# Liver proteome of female mice with hepatocyte-specific activation of nutrient and/or insulin signaling to mTORC1 [1-133 of 802]

Whole livers were taken from adult female mice after a 24-hour fast. The mice were wild-type or carried hepatocyte-restricted mutations made with Albumin-Cre. One mutation is a knock-in of constitutively GTP-bound RagA (Q66L), which mimics constant amino-acid signaling to mTORC1; another is a deletion of Tsc1, which removes the brake downstream of insulin and growth factors; the third group carries both. mTORC1 drives anabolic metabolism, and the study links its constant activation in the double mutant to a loss of the normal portal-to-central metabolic zonation of the liver.

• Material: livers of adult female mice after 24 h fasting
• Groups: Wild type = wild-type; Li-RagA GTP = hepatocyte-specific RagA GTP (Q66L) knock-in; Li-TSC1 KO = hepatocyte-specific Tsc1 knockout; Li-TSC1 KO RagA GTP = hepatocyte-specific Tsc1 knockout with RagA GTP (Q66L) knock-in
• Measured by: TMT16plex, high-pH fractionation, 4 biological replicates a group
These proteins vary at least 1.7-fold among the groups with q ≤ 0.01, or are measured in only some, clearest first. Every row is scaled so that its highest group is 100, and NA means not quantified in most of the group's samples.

Orm2 [P07361]: Wild type = 10, Li-RagA GTP = 12, Li-TSC1 KO = 11, Li-TSC1 KO RagA GTP = 100; Tspan8 [Q8R3G9]: Wild type = 15, Li-RagA GTP = 13, Li-TSC1 KO = 25, Li-TSC1 KO RagA GTP = 100; Asns [Q61024]: Wild type = 20, Li-RagA GTP = 19, Li-TSC1 KO = 16, Li-TSC1 KO RagA GTP = 100; Slc22a5 [Q9Z0E8]: Wild type = 100, Li-RagA GTP = 74, Li-TSC1 KO = 54, Li-TSC1 KO RagA GTP = 18; Serpinb6b [O08804]: Wild type = 16, Li-RagA GTP = 18, Li-TSC1 KO = 22, Li-TSC1 KO RagA GTP = 100; Mgll [O35678]: Wild type = 100, Li-RagA GTP = 65, Li-TSC1 KO = 66, Li-TSC1 KO RagA GTP = 18; Cyp4a10 [O88833]: Wild type = 100, Li-RagA GTP = 63, Li-TSC1 KO = 69, Li-TSC1 KO RagA GTP = 16; Ces3a [Q63880]: Wild type = 100, Li-RagA GTP = 74, Li-TSC1 KO = 45, Li-TSC1 KO RagA GTP = 18; Gsta1 [P13745]: Wild type = 17, Li-RagA GTP = 26, Li-TSC1 KO = 31, Li-TSC1 KO RagA GTP = 100; Psat1 [Q99K85]: Wild type = 18, Li-RagA GTP = 20, Li-TSC1 KO = 22, Li-TSC1 KO RagA GTP = 100; Igf2bp3 [Q9CPN8]: Wild type = 25, Li-RagA GTP = 23, Li-TSC1 KO = 23, Li-TSC1 KO RagA GTP = 100; Slc10a1 [O08705]: Wild type = 100, Li-RagA GTP = 77, Li-TSC1 KO = 71, Li-TSC1 KO RagA GTP = 20; S100a11 [P50543]: Wild type = 17, Li-RagA GTP = 16, Li-TSC1 KO = 28, Li-TSC1 KO RagA GTP = 100; Sult1c2 [Q9D939]: Wild type = 35, Li-RagA GTP = 25, Li-TSC1 KO = 100, Li-TSC1 KO RagA GTP = 21; Ahnak2 [F7DBB3]: Wild type = 25, Li-RagA GTP = 24, Li-TSC1 KO = 26, Li-TSC1 KO RagA GTP = 100; Glipr2 [Q9CYL5]: Wild type = 18, Li-RagA GTP = 17, Li-TSC1 KO = 22, Li-TSC1 KO RagA GTP = 100.
Slc22a26 [Q91WJ2]: Wild type = 100, Li-RagA GTP = 92, Li-TSC1 KO = 57, Li-TSC1 KO RagA GTP = 23; Casp12 [O08736]: Wild type = 28, Li-RagA GTP = 27, Li-TSC1 KO = 31, Li-TSC1 KO RagA GTP = 100; S100a6 [P14069]: Wild type = 21, Li-RagA GTP = 21, Li-TSC1 KO = 31, Li-TSC1 KO RagA GTP = 100; Smpd3 [Q9JJY3]: Wild type = 25, Li-RagA GTP = 26, Li-TSC1 KO = 38, Li-TSC1 KO RagA GTP = 100; Gipc2 [Q9Z2H7]: Wild type = 30, Li-RagA GTP = 21, Li-TSC1 KO = 24, Li-TSC1 KO RagA GTP = 100; Slc25a4 [P48962]: Wild type = 27, Li-RagA GTP = 26, Li-TSC1 KO = 34, Li-TSC1 KO RagA GTP = 100; Clu [Q06890]: Wild type = 24, Li-RagA GTP = 22, Li-TSC1 KO = 26, Li-TSC1 KO RagA GTP = 100; Gstm3 [P19639]: Wild type = 20, Li-RagA GTP = 22, Li-TSC1 KO = 18, Li-TSC1 KO RagA GTP = 100; Cyp26a1 [O55127]: Wild type = 26, Li-RagA GTP = 30, Li-TSC1 KO = 17, Li-TSC1 KO RagA GTP = 100; Nucb2 [P81117]: Wild type = 27, Li-RagA GTP = 27, Li-TSC1 KO = 33, Li-TSC1 KO RagA GTP = 100; Ugt2b1 [Q8R084]: Wild type = 100, Li-RagA GTP = 89, Li-TSC1 KO = 68, Li-TSC1 KO RagA GTP = 24; Ces1f [Q91WU0]: Wild type = 100, Li-RagA GTP = 90, Li-TSC1 KO = 45, Li-TSC1 KO RagA GTP = 25; Plin4 [O88492]: Wild type = 32, Li-RagA GTP = 20, Li-TSC1 KO = 100, Li-TSC1 KO RagA GTP = 25; Cyp46a1 [Q9WVK8]: Wild type = 39, Li-RagA GTP = 39, Li-TSC1 KO = 100, Li-TSC1 KO RagA GTP = 27; Isyna1 [Q9JHU9]: Wild type = 27, Li-RagA GTP = 28, Li-TSC1 KO = 27, Li-TSC1 KO RagA GTP = 100; Renbp [P82343]: Wild type = 25, Li-RagA GTP = 27, Li-TSC1 KO = 100, Li-TSC1 KO RagA GTP = 42.
Cyp4a14 [O35728]: Wild type = 100, Li-RagA GTP = 85, Li-TSC1 KO = 72, Li-TSC1 KO RagA GTP = 25; Fmo3 [P97501]: Wild type = 84, Li-RagA GTP = 99, Li-TSC1 KO = 100, Li-TSC1 KO RagA GTP = 21; Gsta2 [P10648]: Wild type = 24, Li-RagA GTP = 40, Li-TSC1 KO = 53, Li-TSC1 KO RagA GTP = 100; Ly6d [P35459]: Wild type = 24, Li-RagA GTP = 24, Li-TSC1 KO = 35, Li-TSC1 KO RagA GTP = 100; Acot1 [O55137]: Wild type = 100, Li-RagA GTP = 70, Li-TSC1 KO = 55, Li-TSC1 KO RagA GTP = 25; Sult5a1 [Q91X36]: Wild type = 31, Li-RagA GTP = 47, Li-TSC1 KO = 100, Li-TSC1 KO RagA GTP = 19; Slc22a1 [O08966]: Wild type = 100, Li-RagA GTP = 60, Li-TSC1 KO = 62, Li-TSC1 KO RagA GTP = 27; Slc2a2 [P14246]: Wild type = 100, Li-RagA GTP = 77, Li-TSC1 KO = 87, Li-TSC1 KO RagA GTP = 28; Ngp [O08692]: Wild type = 24, Li-RagA GTP = 20, Li-TSC1 KO = 21, Li-TSC1 KO RagA GTP = 100; Smoc2 [Q8CD91]: Wild type = 31, Li-RagA GTP = 28, Li-TSC1 KO = 35, Li-TSC1 KO RagA GTP = 100; Plin2 [P43883]: Wild type = 100, Li-RagA GTP = 81, Li-TSC1 KO = 77, Li-TSC1 KO RagA GTP = 23; Tmsb10 [Q6ZWY8]: Wild type = 21, Li-RagA GTP = 21, Li-TSC1 KO = 33, Li-TSC1 KO RagA GTP = 100; Prg4 [Q9JM99]: Wild type = 32, Li-RagA GTP = 37, Li-TSC1 KO = 31, Li-TSC1 KO RagA GTP = 100; Krt18 [P05784]: Wild type = 32, Li-RagA GTP = 35, Li-TSC1 KO = 31, Li-TSC1 KO RagA GTP = 100; Col3a1 [P08121]: Wild type = 20, Li-RagA GTP = 22, Li-TSC1 KO = 22, Li-TSC1 KO RagA GTP = 100; Slc22a30 [Q96LX3]: Wild type = 100, Li-RagA GTP = 83, Li-TSC1 KO = 68, Li-TSC1 KO RagA GTP = 26.
Saa1 [P05366]: Wild type = 20, Li-RagA GTP = 24, Li-TSC1 KO = 17, Li-TSC1 KO RagA GTP = 100; Sult2a8 [Q8BGL3]: Wild type = 100, Li-RagA GTP = 94, Li-TSC1 KO = 59, Li-TSC1 KO RagA GTP = 23; Gpnmb [Q99P91]: Wild type = 26, Li-RagA GTP = 25, Li-TSC1 KO = 27, Li-TSC1 KO RagA GTP = 100; Retsat [Q64FW2]: Wild type = 100, Li-RagA GTP = 83, Li-TSC1 KO = 69, Li-TSC1 KO RagA GTP = 25; Hbb-bs [A8DUK4]: Wild type = 100, Li-RagA GTP = 65, Li-TSC1 KO = 46, Li-TSC1 KO RagA GTP = 23; S100a8 [P27005]: Wild type = 18, Li-RagA GTP = 15, Li-TSC1 KO = 16, Li-TSC1 KO RagA GTP = 100; Tes [P47226]: Wild type = 33, Li-RagA GTP = 34, Li-TSC1 KO = 49, Li-TSC1 KO RagA GTP = 100; Cyp1a2 [P00186]: Wild type = 100, Li-RagA GTP = 84, Li-TSC1 KO = 79, Li-TSC1 KO RagA GTP = 31; Pklr [P53657]: Wild type = 83, Li-RagA GTP = 74, Li-TSC1 KO = 100, Li-TSC1 KO RagA GTP = 29; Lgals3 [P16110]: Wild type = 27, Li-RagA GTP = 27, Li-TSC1 KO = 29, Li-TSC1 KO RagA GTP = 100; Mup20 [Q5FW60]: Wild type = 16, Li-RagA GTP = 16, Li-TSC1 KO = 18, Li-TSC1 KO RagA GTP = 100; Acot3 [Q9QYR7]: Wild type = 100, Li-RagA GTP = 85, Li-TSC1 KO = 56, Li-TSC1 KO RagA GTP = 29; Ap1s2 [Q9DB50]: Wild type = 37, Li-RagA GTP = 37, Li-TSC1 KO = 38, Li-TSC1 KO RagA GTP = 100; Ctsg [P28293]: Wild type = 23, Li-RagA GTP = 23, Li-TSC1 KO = 22, Li-TSC1 KO RagA GTP = 100; Ugt1a7 [Q6ZQM8]: Wild type = 41, Li-RagA GTP = 38, Li-TSC1 KO = 33, Li-TSC1 KO RagA GTP = 100; Nt5e [Q61503]: Wild type = 100, Li-RagA GTP = 82, Li-TSC1 KO = 63, Li-TSC1 KO RagA GTP = 35.
Lcn2 [P11672]: Wild type = 27, Li-RagA GTP = 25, Li-TSC1 KO = 23, Li-TSC1 KO RagA GTP = 100; Cyp3a44 [Q9EQW4]: Wild type = 100, Li-RagA GTP = 19, Li-TSC1 KO = 11, Li-TSC1 KO RagA GTP = 8; Tsc1 [Q9EP53]: Wild type = 86, Li-RagA GTP = 100, Li-TSC1 KO = 36, Li-TSC1 KO RagA GTP = 39; Plod2 [Q9R0B9]: Wild type = 30, Li-RagA GTP = 29, Li-TSC1 KO = 27, Li-TSC1 KO RagA GTP = 100; Acat1 [Q8QZT1]: Wild type = 100, Li-RagA GTP = 81, Li-TSC1 KO = 67, Li-TSC1 KO RagA GTP = 34; Krt8 [P11679]: Wild type = 33, Li-RagA GTP = 34, Li-TSC1 KO = 34, Li-TSC1 KO RagA GTP = 100; Hba [P01942]: Wild type = 100, Li-RagA GTP = 67, Li-TSC1 KO = 49, Li-TSC1 KO RagA GTP = 25; Cyp2c69 [E9PXC3]: Wild type = 100, Li-RagA GTP = 82, Li-TSC1 KO = 52, Li-TSC1 KO RagA GTP = 22; Acss3 [Q14DH7]: Wild type = 100, Li-RagA GTP = 97, Li-TSC1 KO = 80, Li-TSC1 KO RagA GTP = 35; Tpd52 [Q62393]: Wild type = 33, Li-RagA GTP = 36, Li-TSC1 KO = 44, Li-TSC1 KO RagA GTP = 100; Slc4a1 [P04919]: Wild type = 100, Li-RagA GTP = 68, Li-TSC1 KO = 52, Li-TSC1 KO RagA GTP = 26; Epdr1 [Q99M71]: Wild type = 34, Li-RagA GTP = 37, Li-TSC1 KO = 37, Li-TSC1 KO RagA GTP = 100; Pcolce [Q61398]: Wild type = 38, Li-RagA GTP = 34, Li-TSC1 KO = 41, Li-TSC1 KO RagA GTP = 100; Hsdl2 [Q2TPA8]: Wild type = 100, Li-RagA GTP = 78, Li-TSC1 KO = 70, Li-TSC1 KO RagA GTP = 40; Glul [P15105]: Wild type = 89, Li-RagA GTP = 94, Li-TSC1 KO = 100, Li-TSC1 KO RagA GTP = 34; Fblim1 [Q71FD7]: Wild type = 30, Li-RagA GTP = 29, Li-TSC1 KO = 49, Li-TSC1 KO RagA GTP = 100.
Fam25a [Q8CF02]: Wild type = 51, Li-RagA GTP = 38, Li-TSC1 KO = 28, Li-TSC1 KO RagA GTP = 100; Ugt1a2 [P70691]: Wild type = 94, Li-RagA GTP = 100, Li-TSC1 KO = 53, Li-TSC1 KO RagA GTP = 28; Cdo1 [P60334]: Wild type = 100, Li-RagA GTP = 94, Li-TSC1 KO = 76, Li-TSC1 KO RagA GTP = 30; Serpina3k [P07759]: Wild type = 100, Li-RagA GTP = 59, Li-TSC1 KO = 47, Li-TSC1 KO RagA GTP = 20; Thrsp [Q62264]: Wild type = 100, Li-RagA GTP = 84, Li-TSC1 KO = 79, Li-TSC1 KO RagA GTP = 20; Basp1 [Q91XV3]: Wild type = 29, Li-RagA GTP = 28, Li-TSC1 KO = 38, Li-TSC1 KO RagA GTP = 100; Slco2b1 [Q8BXB6]: Wild type = 100, Li-RagA GTP = 60, Li-TSC1 KO = 56, Li-TSC1 KO RagA GTP = 30; Atp5if1 [O35143]: Wild type = 36, Li-RagA GTP = 50, Li-TSC1 KO = 50, Li-TSC1 KO RagA GTP = 100; Csrp3 [P50462]: Wild type = 88, Li-RagA GTP = 71, Li-TSC1 KO = 100, Li-TSC1 KO RagA GTP = 30; S100a9 [P31725]: Wild type = 30, Li-RagA GTP = 25, Li-TSC1 KO = 27, Li-TSC1 KO RagA GTP = 100; Hmgcs2 [P54869]: Wild type = 100, Li-RagA GTP = 72, Li-TSC1 KO = 68, Li-TSC1 KO RagA GTP = 34; Abcg5 [Q99PE8]: Wild type = 100, Li-RagA GTP = 76, Li-TSC1 KO = 58, Li-TSC1 KO RagA GTP = 32; Acmsd [Q8R519]: Wild type = 30, Li-RagA GTP = 49, Li-TSC1 KO = 43, Li-TSC1 KO RagA GTP = 100; Il1rn [P25085]: Wild type = 29, Li-RagA GTP = 26, Li-TSC1 KO = 37, Li-TSC1 KO RagA GTP = 100; St3gal6 [Q8VIB3]: Wild type = 100, Li-RagA GTP = 87, Li-TSC1 KO = 82, Li-TSC1 KO RagA GTP = 24; Clic5 [Q8BXK9]: Wild type = 36, Li-RagA GTP = 45, Li-TSC1 KO = 64, Li-TSC1 KO RagA GTP = 100.
Ca2 [P00920]: Wild type = 100, Li-RagA GTP = 69, Li-TSC1 KO = 52, Li-TSC1 KO RagA GTP = 27; Lsp1 [P19973]: Wild type = 36, Li-RagA GTP = 37, Li-TSC1 KO = 48, Li-TSC1 KO RagA GTP = 100; Plin5 [Q8BVZ1]: Wild type = 100, Li-RagA GTP = 82, Li-TSC1 KO = 64, Li-TSC1 KO RagA GTP = 37; Acsl1 [P41216]: Wild type = 100, Li-RagA GTP = 90, Li-TSC1 KO = 79, Li-TSC1 KO RagA GTP = 39; Hibadh [Q99L13]: Wild type = 91, Li-RagA GTP = 100, Li-TSC1 KO = 68, Li-TSC1 KO RagA GTP = 40; Col1a2 [Q01149]: Wild type = 33, Li-RagA GTP = 34, Li-TSC1 KO = 40, Li-TSC1 KO RagA GTP = 100; Ech1 [O35459]: Wild type = 100, Li-RagA GTP = 83, Li-TSC1 KO = 66, Li-TSC1 KO RagA GTP = 38; Mrc2 [Q64449]: Wild type = 33, Li-RagA GTP = 34, Li-TSC1 KO = 51, Li-TSC1 KO RagA GTP = 100; Ermp1 [Q3UVK0]: Wild type = 52, Li-RagA GTP = 44, Li-TSC1 KO = 52, Li-TSC1 KO RagA GTP = 100; Hsd3b7 [Q9EQC1]: Wild type = 100, Li-RagA GTP = 78, Li-TSC1 KO = 77, Li-TSC1 KO RagA GTP = 36; Pdk1 [Q8BFP9]: Wild type = 100, Li-RagA GTP = 91, Li-TSC1 KO = 79, Li-TSC1 KO RagA GTP = 40; Acox1 [Q9R0H0]: Wild type = 100, Li-RagA GTP = 89, Li-TSC1 KO = 74, Li-TSC1 KO RagA GTP = 36; Ces3b [Q8VCU1]: Wild type = 100, Li-RagA GTP = 93, Li-TSC1 KO = 70, Li-TSC1 KO RagA GTP = 24; Thy1 [P01831]: Wild type = 35, Li-RagA GTP = 34, Li-TSC1 KO = 39, Li-TSC1 KO RagA GTP = 100; Aqp1 [Q02013]: Wild type = 100, Li-RagA GTP = 85, Li-TSC1 KO = 79, Li-TSC1 KO RagA GTP = 41; Ppl [Q9R269]: Wild type = 34, Li-RagA GTP = 46, Li-TSC1 KO = 46, Li-TSC1 KO RagA GTP = 100.
Slco1a4 [Q9EP96]: Wild type = 89, Li-RagA GTP = 79, Li-TSC1 KO = 100, Li-TSC1 KO RagA GTP = 30; Hkdc1 [Q91W97]: Wild type = 33, Li-RagA GTP = 32, Li-TSC1 KO = 56, Li-TSC1 KO RagA GTP = 100; Slc17a3 [G3UWD9]: Wild type = 100, Li-RagA GTP = 81, Li-TSC1 KO = 60, Li-TSC1 KO RagA GTP = 38; Soat2 [O88908]: Wild type = 100, Li-RagA GTP = 80, Li-TSC1 KO = 56, Li-TSC1 KO RagA GTP = 39; Ca1 [P13634]: Wild type = 100, Li-RagA GTP = 67, Li-TSC1 KO = 50, Li-TSC1 KO RagA GTP = 25; Mvp [Q9EQK5]: Wild type = 35, Li-RagA GTP = 37, Li-TSC1 KO = 47, Li-TSC1 KO RagA GTP = 100; Espn [Q9ET47]: Wild type = 27, Li-RagA GTP = 41, Li-TSC1 KO = 100, Li-TSC1 KO RagA GTP = 87; Apobr [Q8VBT6]: Wild type = 30, Li-RagA GTP = 28, Li-TSC1 KO = 38, Li-TSC1 KO RagA GTP = 100; Spta1 [P08032]: Wild type = 100, Li-RagA GTP = 70, Li-TSC1 KO = 52, Li-TSC1 KO RagA GTP = 29; Bdh2 [Q8JZV9]: Wild type = 60, Li-RagA GTP = 76, Li-TSC1 KO = 100, Li-TSC1 KO RagA GTP = 33; Serpina3n [Q91WP6]: Wild type = 34, Li-RagA GTP = 42, Li-TSC1 KO = 46, Li-TSC1 KO RagA GTP = 100; Ca3 [P16015]: Wild type = 100, Li-RagA GTP = 61, Li-TSC1 KO = 67, Li-TSC1 KO RagA GTP = 28; Pex11a [Q9Z211]: Wild type = 100, Li-RagA GTP = 67, Li-TSC1 KO = 63, Li-TSC1 KO RagA GTP = 33; Cmah [Q61419]: Wild type = 100, Li-RagA GTP = 71, Li-TSC1 KO = 73, Li-TSC1 KO RagA GTP = 34; Ugp2 [Q91ZJ5]: Wild type = 89, Li-RagA GTP = 80, Li-TSC1 KO = 100, Li-TSC1 KO RagA GTP = 42; Col15a1 [O35206]: Wild type = 33, Li-RagA GTP = 35, Li-TSC1 KO = 42, Li-TSC1 KO RagA GTP = 100.
Nol3 [Q9D1X0]: Wild type = 32, Li-RagA GTP = 38, Li-TSC1 KO = 47, Li-TSC1 KO RagA GTP = 100; Crip1 [P63254]: Wild type = 40, Li-RagA GTP = 42, Li-TSC1 KO = 51, Li-TSC1 KO RagA GTP = 100; Bpgm [P15327]: Wild type = 100, Li-RagA GTP = 74, Li-TSC1 KO = 56, Li-TSC1 KO RagA GTP = 33; Ceacam1 [P31809]: Wild type = 100, Li-RagA GTP = 87, Li-TSC1 KO = 74, Li-TSC1 KO RagA GTP = 38; Rcn3 [Q8BH97]: Wild type = 44, Li-RagA GTP = 43, Li-TSC1 KO = 50, Li-TSC1 KO RagA GTP = 100.

Livers carrying both mutations stand apart, with asparagine synthetase and phosphoserine aminotransferase, enzymes of amino-acid synthesis known to be induced downstream of mTORC1, at about five times wild-type levels, together with the acute-phase protein alpha-1-acid glycoprotein 2. In the same livers the bile-acid uptake transporter Slc10a1, the fatty-acid omega-hydroxylase Cyp4a10, monoglyceride lipase and carboxylesterase 3A fall to roughly a fifth of wild-type levels. The single mutants mostly sit close to wild type, although Tsc1 loss alone gives the highest levels of Sult1c2, perilipin-4 and Cyp46a1.